== Human PaTu-8988T pancreatic cancer cells after 24 h of brequinar at two doses ==

PaTu-8988T is a human pancreatic ductal adenocarcinoma cell line. Its cells were exposed for 24 hours to DMSO vehicle or to brequinar at 500 nM or 5 µM. Brequinar blocks dihydroorotate dehydrogenase (DHODH), which sits in the inner mitochondrial membrane, passes electrons to ubiquinone, and catalyses a required step in de novo pyrimidine synthesis.

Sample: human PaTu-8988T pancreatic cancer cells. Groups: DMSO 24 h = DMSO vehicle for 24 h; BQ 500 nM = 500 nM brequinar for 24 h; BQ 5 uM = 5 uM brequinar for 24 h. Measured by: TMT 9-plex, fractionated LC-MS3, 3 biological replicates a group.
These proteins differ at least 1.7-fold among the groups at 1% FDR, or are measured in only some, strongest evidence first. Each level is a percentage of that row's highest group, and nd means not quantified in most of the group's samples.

gene name	protein id	name	DMSO 24 h	BQ 500 nM	BQ 5 uM
UTP11	Q9Y3A2	Probable U3 small nucleolar RNA-associated protein 11	100	79	13
GLUL	P15104	Glutamine synthetase	16	29	100
UTP18	Q9Y5J1	U3 small nucleolar RNA-associated protein 18 homolog	100	78	16
ZCCHC9	Q8N567	Zinc finger CCHC domain-containing protein 9	100	90	19
RRP36	Q96EU6	Ribosomal RNA processing protein 36 homolog	100	74	19
NSA2	O95478	Ribosome biogenesis protein NSA2 homolog	100	64	20
UTP6	Q9NYH9	U3 small nucleolar RNA-associated protein 6 homolog	100	86	21
RSL1D1	O76021	Ribosomal L1 domain-containing protein 1	100	87	22
SLX9	Q9NSI2	Ribosome biogenesis protein SLX9 homolog	100	83	22
UTP14A	Q9BVJ6	U3 small nucleolar RNA-associated protein 14 homolog A	100	85	23
NOP53	Q9NZM5	Ribosome biogenesis protein NOP53	100	67	24
MXD3	Q9BW11	Max dimerization protein 3	20	36	100
FCF1	Q9Y324	rRNA-processing protein FCF1 homolog	100	84	22
WDR46	O15213	WD repeat-containing protein 46	100	73	26
DDX56	Q9NY93	Probable ATP-dependent RNA helicase DDX56	100	70	25
DCAF13	Q9NV06	DDB1- and CUL4-associated factor 13	100	80	29
RBM28	Q9NW13	RNA-binding protein 28	100	85	28
PDCD11	Q14690	Protein RRP5 homolog	100	80	28
AMOTL2	Q9Y2J4	Angiomotin-like protein 2	45	30	100
TNFRSF10D	Q9UBN6	Tumor necrosis factor receptor superfamily member 10D	29	23	100
WNT5B	Q9H1J7	Protein Wnt-5b	100	96	24
RPF1	Q9H9Y2	Ribosome production factor 1	100	72	26
TST	Q16762	Thiosulfate sulfurtransferase	29	43	100
DDX52	Q9Y2R4	Probable ATP-dependent RNA helicase DDX52	100	83	31
SURF6	O75683	Surfeit locus protein 6	100	80	28
NEU1	Q99519	Sialidase-1	30	39	100
NIFK	Q9BYG3	MKI67 FHA domain-interacting nucleolar phosphoprotein	100	79	32
MMADHC	Q9H3L0	Cobalamin trafficking protein CblD	100	73	28
TREX1	Q9NSU2	Three-prime repair exonuclease 1	30	43	100
BYSL	Q13895	Bystin	100	85	34
RPL7L1	Q6DKI1	Ribosomal protein uL30-like	100	72	32
FNIP1	Q8TF40	Folliculin-interacting protein 1	100	67	30
PNO1	Q9NRX1	RNA-binding protein PNO1	100	81	34
DDX49	Q9Y6V7	Probable ATP-dependent RNA helicase DDX49	100	75	32
N4BP2L2	Q92802	NEDD4-binding protein 2-like 2	95	100	32
DNA2	P51530	DNA replication ATP-dependent helicase/nuclease DNA2	100	82	34
TRIM44	Q96DX7	Tripartite motif-containing protein 44	100	63	29
ZFAND3	Q9H8U3	AN1-type zinc finger protein 3	100	92	34
SLC38A2	Q96QD8	Sodium-coupled neutral amino acid symporter 2	100	63	30
AMACR	Q9UHK6	Alpha-methylacyl-CoA racemase	38	47	100
SCLT1	Q96NL6	Sodium channel and clathrin linker 1	100	88	38
CBX4	O00257	E3 SUMO-protein ligase CBX4	34	37	100
GBA2	Q9HCG7	Non-lysosomal glucosylceramidase	39	47	100
PRELID3B	Q9Y3B1	PRELI domain containing protein 3B	100	64	33
MCL1	Q07820	Induced myeloid leukemia cell differentiation protein Mcl-1	100	67	34
CCDC137	Q6PK04	Coiled-coil domain-containing protein 137	100	77	34
CCDC59	Q9P031	Thyroid transcription factor 1-associated protein 26	100	67	32
IREB2	P48200	Iron-responsive element-binding protein 2	100	60	37
UTP20	O75691	Small subunit processome component 20 homolog	100	91	37
ETS1	P14921	Protein C-ets-1	100	92	37
MAP1LC3A	Q9H492	Microtubule-associated protein 1 light chain 3 alpha	38	42	100
CDT1	Q9H211	DNA replication factor Cdt1	100	95	36
ARHGAP11A	Q6P4F7	Rho GTPase-activating protein 11A	100	92	36
CYP24A1	Q07973	1,25-dihydroxyvitamin D(3) 24-hydroxylase, mitochondrial	100	67	36
KLHL15	Q96M94	Kelch-like protein 15	45	40	100
SDC4	P31431	Syndecan-4	36	45	100
DNAJB9	Q9UBS3	DnaJ homolog subfamily B member 9	34	46	100
TGFBR3	Q03167	Transforming growth factor beta receptor type 3	86	100	36
ASF1A	Q9Y294	Histone chaperone ASF1A	100	87	41
CENPE	Q02224	Centromere-associated protein E	100	80	41
OFD1	O75665	Centriole and centriolar satellite protein OFD1	100	78	41
CCNE1	P24864	G1/S-specific cyclin-E1	38	42	100
MYORG	Q6NSJ0	Myogenesis-regulating glycosidase	35	55	100
LTV1	Q96GA3	Protein LTV1 homolog	100	72	39
DNTTIP2	Q5QJE6	Deoxynucleotidyltransferase terminal-interacting protein 2	100	84	38
NEK2	P51955	Serine/threonine-protein kinase Nek2	44	39	100
ABT1	Q9ULW3	Activator of basal transcription 1	100	83	41
BNIP3L	O60238	BCL2/adenovirus E1B 19 kDa protein-interacting protein 3-like	37	49	100
LATS2	Q9NRM7	Serine/threonine-protein kinase LATS2	100	88	41
CCN1	O00622	CCN family member 1	100	85	39
TUBA4A	P68366	Tubulin alpha-4A chain	37	47	100
PHYH	O14832	Phytanoyl-CoA dioxygenase, peroxisomal	41	60	100
RFWD3	Q6PCD5	E3 ubiquitin-protein ligase RFWD3	100	84	43
MICB	Q29980	MHC class I polypeptide-related sequence B	37	42	100
HYLS1	Q96M11	Centriolar and ciliogenesis-associated protein HYLS1	100	72	39
FBXL6	Q8N531	F-box/LRR-repeat protein 6	41	56	100
MELK	Q14680	Maternal embryonic leucine zipper kinase	100	90	44
CSPP1	Q1MSJ5	Centrosome and spindle pole-associated protein 1	100	86	42
ECD	O95905	Protein ecdysoneless homolog	100	66	41
RBM34	P42696	RNA-binding protein 34	99	100	43
DDX27	Q96GQ7	Probable ATP-dependent RNA helicase DDX27	100	85	42
REXO4	Q9GZR2	RNA exonuclease 4	100	93	41
FAM193A	P78312	Protein FAM193A	100	84	40
PLAT	P00750	Tissue-type plasminogen activator	37	100	48
RHBDF1	Q96CC6	Inactive rhomboid protein 1	41	58	100
MECOM	Q03112	Histone-lysine N-methyltransferase MECOM	100	85	36
SLC5A3	P53794	Sodium/myo-inositol cotransporter	42	68	100
IRF2	P14316	Interferon regulatory factor 2	99	100	44
KCTD20	Q7Z5Y7	BTB/POZ domain-containing protein KCTD20	100	86	36
ISG20L2	Q9H9L3	Interferon-stimulated 20 kDa exonuclease-like 2	100	94	40
IFRD1	O00458	Interferon-related developmental regulator 1	100	64	38
RIOK2	Q9BVS4	Serine/threonine-protein kinase RIO2	100	67	41
TIMM17A	Q99595	Mitochondrial import inner membrane translocase subunit Tim17-A	100	91	43
ZSWIM6	Q9HCJ5	Zinc finger SWIM domain-containing protein 6	100	95	40
CHKA	P35790	Choline kinase alpha	100	51	44
POC1A	Q8NBT0	POC1 centriolar protein homolog A	100	79	43
RBM23	Q86U06	Probable RNA-binding protein 23	100	97	42
ARG2	P78540	Arginase-2, mitochondrial	43	68	100
NABP1	Q96AH0	SOSS complex subunit B2	100	92	42
BUB1B	O60566	Mitotic checkpoint serine/threonine-protein kinase BUB1 beta	100	84	46
DNAJB6	O75190	DnaJ homolog subfamily B member 6	100	72	47
BTRC	Q9Y297	F-box/WD repeat-containing protein 1A	100	80	44
SPIN2B	Q9BPZ2	Spindlin-2B	35	42	100
QPCTL	Q9NXS2	Glutaminyl-peptide cyclotransferase-like protein	43	59	100
RRP7A	Q9Y3A4	Ribosomal RNA-processing protein 7 homolog A	100	88	46
SERPINE1	P05121	Plasminogen activator inhibitor 1	99	100	48
SQSTM1	Q13501	Sequestosome-1	100	66	41
NOL6	Q9H6R4	Nucleolar protein 6	100	85	43
HMGN1	P05114	Non-histone chromosomal protein HMG-14	45	53	100
EXT1	Q16394	Exostosin-1	100	98	44
RETSAT	Q6NUM9	All-trans-retinol 13,14-reductase	42	52	100
ETNK1	Q9HBU6	Ethanolamine kinase 1	100	47	46
DLC1	Q96QB1	Rho GTPase-activating protein 7	100	77	46
MAFK	O60675	Transcription factor MafK	41	49	100
DGAT1	O75907	Diacylglycerol O-acyltransferase 1	45	57	100
ZNF114	Q8NC26	Zinc finger protein 114	88	100	42
CEP72	Q9P209	Centrosomal protein of 72 kDa	100	87	39
CCNE2	O96020	G1/S-specific cyclin-E2	39	58	100
BMS1	Q14692	Ribosome biogenesis protein BMS1 homolog	100	88	45
UBOX5	O94941	RING finger protein 37	100	89	48
NBR1	Q14596	Next to BRCA1 gene 1 protein	100	78	48
ALG3	Q92685	Dol-P-Man:Man(5)GlcNAc(2)-PP-Dol alpha-1,3-mannosyltransferase	100	92	44
GNL3	Q9BVP2	Guanine nucleotide-binding protein-like 3	100	89	46
PIBF1	Q8WXW3	Progesterone-induced-blocking factor 1	100	94	47
CAPN5	O15484	Calpain-5	47	71	100
CNEP1R1	Q8N9A8	Nuclear envelope phosphatase-regulatory subunit 1	45	48	100
IRS2	Q9Y4H2	Insulin receptor substrate 2	50	43	100
ATAD2	Q6PL18	ATPase family AAA domain-containing protein 2	100	79	46
NOP14	P78316	Nucleolar protein 14	100	99	48
FAM111B	Q6SJ93	Serine protease FAM111B	49	55	100
CMIP	Q8IY22	C-Maf-inducing protein	100	97	47
TOR2A	Q5JU69	Torsin-2A	40	56	100
CEBPA	P49715	CCAAT/enhancer-binding protein alpha	44	43	100
CCND3	P30281	G1/S-specific cyclin-D3	45	55	100
RIOK3	O14730	Serine/threonine-protein kinase RIO3	100	88	47
MARCKSL1	P49006	MARCKS-related protein	40	49	100
PHF8	Q9UPP1	Histone lysine demethylase PHF8	96	100	49
NSD1	Q96L73	Histone-lysine N-methyltransferase, H3 lysine-36 specific	100	95	48
DHRS1	Q96LJ7	Dehydrogenase/reductase SDR family member 1	42	50	100
TGFBR2	P37173	TGF-beta receptor type-2	100	89	46
PIMREG	Q9BSJ6	Protein PIMREG	46	50	100
NOCT	Q9UK39	Nocturnin	54	49	100
LSR	Q86X29	Lipolysis-stimulated lipoprotein receptor	49	46	100
DPP7	Q9UHL4	Dipeptidyl peptidase 2	48	66	100
ECT2	Q9H8V3	Protein ECT2	100	87	50
PLEKHO2	Q8TD55	Pleckstrin homology domain-containing family O member 2	48	48	100
TUT7	Q5VYS8	Terminal uridylyltransferase 7	100	84	51
TUFT1	Q9NNX1	Tuftelin	51	49	100
NXF1	Q9UBU9	Nuclear RNA export factor 1	49	55	100
CEP68	Q76N32	Centrosomal protein of 68 kDa	45	51	100
EPHX2	P34913	Bifunctional epoxide hydrolase 2	46	61	100
BCAR3	O75815	Breast cancer anti-estrogen resistance protein 3	100	76	49
RCL1	Q9Y2P8	RNA 3'-terminal phosphate cyclase-like protein	100	99	49
PLCD1	P51178	1-phosphatidylinositol 4,5-bisphosphate phosphodiesterase delta-1	48	58	100
DNAAF2	Q9NVR5	Protein kintoun	100	81	49
QKI	Q96PU8	KH domain-containing RNA-binding protein QKI	100	82	52
SAPCD2	Q86UD0	Suppressor APC domain-containing protein 2	100	77	46
DIMT1	Q9UNQ2	Dimethyladenosine transferase	100	90	52
NT5DC2	Q9H857	5'-nucleotidase domain-containing protein 2	49	58	100
F3	P13726	Tissue factor	76	100	45
CDCA5	Q96FF9	Sororin	50	53	100
USP1	O94782	Ubiquitin carboxyl-terminal hydrolase 1	100	91	50
DHX37	Q8IY37	Probable ATP-dependent RNA helicase DHX37	100	90	51
RAD54B	Q9Y620	DNA repair and recombination protein RAD54B	100	93	53
UNG	P13051	Uracil-DNA glycosylase	51	54	100
MYBBP1A	Q9BQG0	Myb-binding protein 1A	100	99	52
SINHCAF	Q9NP50	SIN3-HDAC complex-associated factor	100	75	43
ARHGAP19	Q14CB8	Rho GTPase-activating protein 19	100	98	47
RASAL2	Q9UJF2	Ras GTPase-activating protein nGAP	100	83	53
PUM3	Q15397	Pumilio homolog 3	100	79	48
SMTN	P53814	Smoothelin	52	60	100
ZNF460	Q14592	Zinc finger protein 460	46	68	100
FRMD6	Q96NE9	FERM domain-containing protein 6	100	98	54
CRAT	P43155	Carnitine O-acetyltransferase	51	60	100
DERPC	P0CG12	Decreased expression in renal and prostate cancer protein	100	67	47
OGT	O15294	UDP-N-acetylglucosamine--peptide N-acetylglucosaminyltransferase 110 kDa subunit	97	100	54
ACAD8	Q9UKU7	Isobutyryl-CoA dehydrogenase, mitochondrial	50	59	100
FOXO3	O43524	Forkhead box protein O3	100	74	47
LDHD	Q86WU2	Probable D-lactate dehydrogenase, mitochondrial	49	71	100
RPGRIP1L	Q68CZ1	Protein fantom	100	94	53
IQCB1	Q15051	IQ calmodulin-binding motif-containing protein 1	100	83	52
CETN3	O15182	Centrin-3	100	89	50
ZKSCAN1	P17029	Zinc finger protein with KRAB and SCAN domains 1	59	50	100
MARCHF7	Q9H992	E3 ubiquitin-protein ligase MARCHF7	97	100	50
ABCD1	P33897	ATP-binding cassette sub-family D member 1	53	64	100
FDXR	P22570	NADPH:adrenodoxin oxidoreductase, mitochondrial	53	61	100
POLQ	O75417	DNA polymerase theta	100	100	46
FBXW11	Q9UKB1	F-box/WD repeat-containing protein 11	100	83	48
TPRN	Q4KMQ1	Taperin	61	49	100
PARP4	Q9UKK3	Protein mono-ADP-ribosyltransferase PARP4	100	73	54
FYTTD1	Q96QD9	UAP56-interacting factor	100	87	52
FBXO9	Q9UK97	F-box only protein 9	100	74	42
KIAA0586	Q9BVV6	Protein TALPID3	100	75	49
SDCCAG8	Q86SQ7	Serologically defined colon cancer antigen 8	99	100	55
NOL7	Q9UMY1	U3 small nucleolar RNA-associated protein NOL7	100	84	53
IFFO2	Q5TF58	Intermediate filament family orphan 2	58	51	100
JUNB	P17275	Transcription factor JunB	53	57	100
GMNN	O75496	Geminin	47	44	100
WDR74	Q6RFH5	WD repeat-containing protein 74	100	82	45
IDH2	P48735	Isocitrate dehydrogenase [NADP], mitochondrial	53	65	100
RNF187	Q5TA31	E3 ubiquitin-protein ligase RNF187	100	88	51
DCXR	Q7Z4W1	L-xylulose reductase	53	62	100
RBBP8	Q99708	DNA endonuclease RBBP8	92	100	54
RIOK1	Q9BRS2	Serine/threonine-protein kinase RIO1	100	87	54
IVNS1ABP	Q9Y6Y0	Influenza virus NS1A-binding protein	83	100	53
TK1	P04183	Thymidine kinase, cytosolic	48	56	100
ANKRD52	Q8NB46	Serine/threonine-protein phosphatase 6 regulatory ankyrin repeat subunit C	100	83	54
FAM222B	Q8WU58	Protein FAM222B	100	84	50
ZC3H14	Q6PJT7	Zinc finger CCCH domain-containing protein 14	100	96	54
KIZ	Q2M2Z5	Centrosomal protein kizuna	100	95	49
UBAP1	Q9NZ09	Ubiquitin-associated protein 1	100	92	49
YTHDF2	Q9Y5A9	YTH domain-containing family protein 2	100	92	53
TSPYL2	Q9H2G4	Testis-specific Y-encoded-like protein 2	50	53	100
BCAM	P50895	Basal cell adhesion molecule	51	67	100
PAIP2	Q9BPZ3	Polyadenylate-binding protein-interacting protein 2	47	48	100
PEG10	Q86TG7	Retrotransposon-derived protein PEG10	53	61	100
EPHX1	P07099	Epoxide hydrolase 1	56	67	100
KLHL21	Q9UJP4	Kelch-like protein 21	61	51	100
NCOA3	Q9Y6Q9	Nuclear receptor coactivator 3	100	93	54
FAT1	Q14517	Protocadherin Fat 1	97	100	55
HECTD1	Q9ULT8	E3 ubiquitin-protein ligase HECTD1	100	88	53
CASP8AP2	Q9UKL3	CASP8-associated protein 2	100	99	54
CDCA7L	Q96GN5	Cell division cycle-associated 7-like protein	95	100	53
AP5Z1	O43299	AP-5 complex subunit zeta-1	100	75	53
RRP15	Q9Y3B9	RRP15-like protein	100	90	54
PRDM2	Q13029	PR domain zinc finger protein 2	53	63	100
TGS1	Q96RS0	Trimethylguanosine synthase	100	87	55
IRF2BP2	Q7Z5L9	Interferon regulatory factor 2-binding protein 2	100	96	56
NOC4L	Q9BVI4	Nucleolar complex protein 4 homolog	97	100	56
USP36	Q9P275	Ubiquitin carboxyl-terminal hydrolase 36	100	92	52
CMSS1	Q9BQ75	Protein CMSS1	100	85	54
DDX10	Q13206	Probable ATP-dependent RNA helicase DDX10	100	84	53
CASC3	O15234	Protein CASC3	100	82	56
SPATA20	Q8TB22	Spermatogenesis-associated protein 20	57	67	100
ESF1	Q9H501	ESF1 homolog	100	82	52
DDX31	Q9H8H2	ATP-dependent DNA helicase DDX31	100	89	54
FUCA1	P04066	Tissue alpha-L-fucosidase	52	67	100
GSE1	Q14687	Genetic suppressor element 1	100	94	52
HMGN5	P82970	High mobility group nucleosome-binding domain-containing protein 5	54	62	100
CCNT1	O60563	Cyclin-T1	53	60	100
CTSV	O60911	Cathepsin L2	52	60	100
POLG	P54098	DNA polymerase subunit gamma-1	57	71	100
KIF18B	Q86Y91	Kinesin-like protein KIF18B	100	86	50
SHQ1	Q6PI26	Protein SHQ1 homolog	100	77	49
MT1E	P04732	Metallothionein-1E	100	70	46
GNL2	Q13823	Nucleolar GTP-binding protein 2	100	89	54
FTL	P02792	Ferritin light chain	59	52	100
ABCA2	Q9BZC7	ATP-binding cassette sub-family A member 2	52	78	100
CD81	P60033	CD81 antigen	47	53	100
NCR3LG1	Q68D85	Natural cytotoxicity triggering receptor 3 ligand 1	100	80	55
TCEAL3	Q969E4	Transcription elongation factor A protein-like 3	45	49	100
PTPMT1	Q8WUK0	Phosphatidylglycerophosphatase and protein-tyrosine phosphatase 1	52	68	100
GLYR1	Q49A26	Cytokine-like nuclear factor N-PAC	56	67	100
ADIPOR1	Q96A54	Adiponectin receptor protein 1	54	58	100
CLN5	O75503	Bis(monoacylglycero)phosphate synthase CLN5	57	82	100
SLC25A1	P53007	Tricarboxylate transport protein, mitochondrial	57	68	100
TMPPE	Q6ZT21	Transmembrane protein with metallophosphoesterase domain	55	63	100
MGA	Q8IWI9	MAX gene-associated protein	88	100	54
FAM111A	Q96PZ2	Serine protease FAM111A	100	81	57
ZNF724	A8MTY0	Zinc finger protein 724	100	78	54
CEP57L1	Q8IYX8	Centrosomal protein CEP57L1	90	100	47
CLK4	Q9HAZ1	Dual specificity protein kinase CLK4	54	67	100
POLR2A	P24928	DNA-directed RNA polymerase II subunit RPB1	57	64	100
SASS6	Q6UVJ0	Spindle assembly abnormal protein 6 homolog	100	85	53
SPRY4	Q9C004	Protein sprouty homolog 4	61	55	100
ING2	Q9H160	Inhibitor of growth protein 2	100	96	53
MBD4	O95243	Methyl-CpG-binding domain protein 4	54	66	100
ATAD5	Q96QE3	ATPase family AAA domain-containing protein 5	100	99	57
CRELD2	Q6UXH1	Protein disulfide isomerase CRELD2	53	60	100
TRPC4AP	Q8TEL6	Short transient receptor potential channel 4-associated protein	81	100	57
CDC25B	P30305	M-phase inducer phosphatase 2	100	65	56
RABGGTB	P53611	Geranylgeranyl transferase type-2 subunit beta	100	77	57
JMJD6	Q6NYC1	Bifunctional arginine demethylase and lysyl-hydroxylase JMJD6	100	87	58
CDC42EP2	O14613	Cdc42 effector protein 2	100	91	53
NOM1	Q5C9Z4	Nucleolar MIF4G domain-containing protein 1	100	87	56
P4HTM	Q9NXG6	Transmembrane prolyl 4-hydroxylase	52	56	100
CLCN2	P51788	Chloride channel protein 2	57	59	100
B3GAT3	O94766	Galactosylgalactosylxylosylprotein 3-beta-glucuronosyltransferase 3	56	63	100
CCDC138	Q96M89	Coiled-coil domain-containing protein 138	100	95	55
CAT	P04040	Catalase	57	71	100
CDC7	O00311	Cell division cycle 7-related protein kinase	95	100	56
CLIP4	Q8N3C7	CAP-Gly domain-containing linker protein 4	100	84	54
ZNF428	Q96B54	Zinc finger protein 428	52	53	100
SPART	Q8N0X7	Spartin	100	96	57
SLC41A1	Q8IVJ1	Solute carrier family 41 member 1	55	67	100
ARL13B	Q3SXY8	ADP-ribosylation factor-like protein 13B	100	88	57
SPINDOC	Q9BUA3	Spindlin interactor and repressor of chromatin-binding protein	57	63	100
CCDC61	Q9Y6R9	Centrosomal protein CCDC61	96	100	56
TOX4	O94842	TOX high mobility group box family member 4	100	78	54
FNDC3B	Q53EP0	Fibronectin type III domain-containing protein 3B	99	100	57
ACBD6	Q9BR61	Acyl-CoA-binding domain-containing protein 6	100	82	58
KIF20B	Q96Q89	Kinesin-like protein KIF20B	100	92	57
MFGE8	Q08431	Lactadherin	57	67	100
JUND	P17535	Transcription factor JunD	58	76	100
MIER2	Q8N344	Mesoderm induction early response protein 2	84	100	54
EEF1A1P5	Q5VTE0	Putative elongation factor 1-alpha-like 3	100	67	56
PPP1R10	Q96QC0	Serine/threonine-protein phosphatase 1 regulatory subunit 10	100	76	56
FSAF1	Q8NDD1	40S small subunit processome assembly factor 1	100	93	53
RCN1	Q15293	Reticulocalbin-1	55	53	100
SC5D	O75845	Lathosterol oxidase	55	66	100
MYH15	Q9Y2K3	Myosin-15	57	100	63
CCNT2	O60583	Cyclin-T2	58	59	100
PHF11	Q9UIL8	PHD finger protein 11	100	89	55
PDK2	Q15119	[Pyruvate dehydrogenase (acetyl-transferring)] kinase isozyme 2, mitochondrial	56	74	100
EFCAB14	O75071	EF-hand calcium-binding domain-containing protein 14	57	74	100
MIEF2	Q96C03	Mitochondrial dynamics protein MID49	57	74	100
IFI30	P13284	Gamma-interferon-inducible lysosomal thiol reductase	55	69	100
CHURC1	Q8WUH1	Protein Churchill	100	80	56
STARD4	Q96DR4	StAR-related lipid transfer protein 4	55	51	100
MSMO1	Q15800	Methylsterol monooxygenase 1	57	96	100
FRMD8	Q9BZ67	FERM domain-containing protein 8	57	67	100
FTH1	P02794	Ferritin heavy chain	59	58	100
MSANTD3	Q96H12	Myb/SANT-like DNA-binding domain-containing protein 3	54	53	100
CAVIN3	Q969G5	Caveolae-associated protein 3	56	64	100
ATAD2B	Q9ULI0	ATPase family AAA domain-containing protein 2B	100	89	57
SLC44A2	Q8IWA5	Choline transporter-like protein 2	57	74	100
HMOX1	P09601	Heme oxygenase 1	100	84	57
BCL7C	Q8WUZ0	B-cell CLL/lymphoma 7 protein family member C	52	68	100
SPOP	O43791	Speckle-type POZ protein	98	100	56
MCRIP2	Q9BUT9	MAPK regulated corepressor interacting protein 2	100	83	52
MCM8	Q9UJA3	DNA helicase MCM8	98	100	51
ZBTB38	Q8NAP3	Zinc finger and BTB domain-containing protein 38	68	100	53
AP5S1	Q9NUS5	AP-5 complex subunit sigma-1	100	86	54
SLF2	Q8IX21	SMC5-SMC6 complex localization factor protein 2	74	100	54
PTMA	P06454	Prothymosin alpha	49	40	100
TEPSIN	Q96N21	AP-4 complex accessory subunit Tepsin	100	91	58
SLC20A1	Q8WUM9	Sodium-dependent phosphate transporter 1	57	76	100
CNOT8	Q9UFF9	CCR4-NOT transcription complex subunit 8	100	95	57
NUDT8	Q8WV74	Mitochondrial coenzyme A diphosphatase NUDT8	54	75	100
PFKFB4	Q16877	6-phosphofructo-2-kinase/fructose-2,6-bisphosphatase 4	56	63	100
P2RX4	Q99571	P2X purinoceptor 4	56	77	100
ZNF768	Q9H5H4	Zinc finger protein 768	50	62	100
CCDC14	Q49A88	Coiled-coil domain-containing protein 14	100	93	56
HELZ2	Q9BYK8	3'-5' exoribonuclease HELZ2	54	57	100
IDI1	Q13907	Isopentenyl-diphosphate Delta-isomerase 1	56	65	100
TGDS	O95455	dTDP-D-glucose 4,6-dehydratase	100	83	52
ZNF445	P59923	Zinc finger protein 445	57	100	97
KIRREL1	Q96J84	Kin of IRRE-like protein 1	100	83	57
ZRANB3	Q5FWF4	DNA annealing helicase and endonuclease ZRANB3	100	82	50
TPM4	P67936	Tropomyosin alpha-4 chain	56	57	100
CSRP2	Q16527	Cysteine and glycine-rich protein 2	57	70	100
PWP1	Q13610	Periodic tryptophan protein 1 homolog	100	87	51
PPP1R2	P41236	Protein phosphatase inhibitor 2	58	50	100
TENT2	Q6PIY7	Poly(A) RNA polymerase GLD2	100	93	56
SLC7A2	P52569	Cationic amino acid transporter 2	100	81	57
PSRC1	Q6PGN9	Proline/serine-rich coiled-coil protein 1	100	75	57
TRIM37	O94972	E3 ubiquitin-protein ligase TRIM37	100	85	55
PER1	O15534	Period circadian protein homolog 1	57	62	100
NFIL3	Q16649	Nuclear factor interleukin-3-regulated protein	100	90	55
SIMC1	Q8NDZ2	SUMO-interacting motif-containing protein 1	87	100	57
BRIP1	Q9BX63	Fanconi anemia group J protein	93	100	55
HYAL2	Q12891	Hyaluronidase-2	55	70	100
CDK9	P50750	Cyclin-dependent kinase 9	57	72	100
LRP4	O75096	Low-density lipoprotein receptor-related protein 4	56	69	100
LTO1	Q8WV07	Protein LTO1 homolog	100	87	56
ASB1	Q9Y576	Ankyrin repeat and SOCS box protein 1	100	78	57
RBPMS	Q93062	RNA-binding protein with multiple splicing	95	100	57
CALU	O43852	Calumenin	56	64	100
SCD	O00767	Stearoyl-CoA desaturase	58	62	100
HMGN2	P05204	Non-histone chromosomal protein HMG-17	55	58	100
RPL7	P18124	Large ribosomal subunit protein uL30	100	73	56
RRS1	Q15050	Ribosome biogenesis regulatory protein homolog	100	95	54
GGH	Q92820	Gamma-glutamyl hydrolase	52	77	100

Nucleolar ribosome-biogenesis factors such as UTP11, UTP18, RRP36, NSA2 and NOP53 drop sharply at 5 µM but only modestly at 500 nM. Glutamine synthetase (GLUL), MXD3, the decoy TRAIL receptor TNFRSF10D and the mitophagy receptor BNIP3L instead rise at the higher dose.